Polar metabolites in human upper intestinal contents at four sampling sites along the gut (HILIC negative mode)

Healthy adults on their normal diets swallowed sets of ingestible capsules 3 hours after lunch or dinner. Each capsule opened and drew in luminal fluid once its enteric coating dissolved. The coatings dissolved at pH 5.5, pH 6, or pH 7.5, and one pH 7.5 type also had a time delay, so the four capsule types sample progressively further along the gut, from the proximal small intestine to the distal ileum or ascending colon. Capsules were recovered from stool, and the clarified fluid was profiled for polar metabolites.

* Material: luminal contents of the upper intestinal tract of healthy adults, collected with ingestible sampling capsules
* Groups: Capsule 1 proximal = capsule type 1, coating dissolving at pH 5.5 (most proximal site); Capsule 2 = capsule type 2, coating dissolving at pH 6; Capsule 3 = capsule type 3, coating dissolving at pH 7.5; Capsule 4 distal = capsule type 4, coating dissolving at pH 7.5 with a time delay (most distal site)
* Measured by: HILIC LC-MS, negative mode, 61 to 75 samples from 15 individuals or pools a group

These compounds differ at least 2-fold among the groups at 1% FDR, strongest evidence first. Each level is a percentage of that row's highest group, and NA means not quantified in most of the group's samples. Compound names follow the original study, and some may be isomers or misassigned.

{"metabolite": "Ala-Ala-Ala", "Capsule 1 proximal": 100, "Capsule 2": 32, "Capsule 3": 8, "Capsule 4 distal": 5}
{"metabolite": "Pro-Phe", "Capsule 1 proximal": 100, "Capsule 2": 40, "Capsule 3": 25, "Capsule 4 distal": 21}
{"metabolite": "Pro-Asn", "Capsule 1 proximal": 100, "Capsule 2": 50, "Capsule 3": 22, "Capsule 4 distal": 24}
{"metabolite": "Ile-Gln", "Capsule 1 proximal": 100, "Capsule 2": 32, "Capsule 3": 24, "Capsule 4 distal": 31}
{"metabolite": "Asn-Gln", "Capsule 1 proximal": 100, "Capsule 2": 33, "Capsule 3": 23, "Capsule 4 distal": 24}
{"metabolite": "Thr-Lys", "Capsule 1 proximal": 100, "Capsule 2": 51, "Capsule 3": 28, "Capsule 4 distal": 34}
{"metabolite": "Ile-Asn", "Capsule 1 proximal": 100, "Capsule 2": 47, "Capsule 3": 28, "Capsule 4 distal": 35}
{"metabolite": "Gln-Ser", "Capsule 1 proximal": 100, "Capsule 2": 50, "Capsule 3": 31, "Capsule 4 distal": 35}
{"metabolite": "Gly-Tyr", "Capsule 1 proximal": 100, "Capsule 2": 60, "Capsule 3": 35, "Capsule 4 distal": 36}

The rows listed are all short peptides, such as Ala-Ala-Ala, Pro-Phe or Gly-Tyr. Each is highest in the most proximal capsules and falls several-fold further down, as expected if products of dietary protein digestion are hydrolysed and absorbed along the small intestine. The samples at each site are repeated capsules from the same 15 individuals, not independent subjects. Sampling sites are set by coating pH and timing, not confirmed anatomically, and diet was not controlled, so levels vary widely between samples.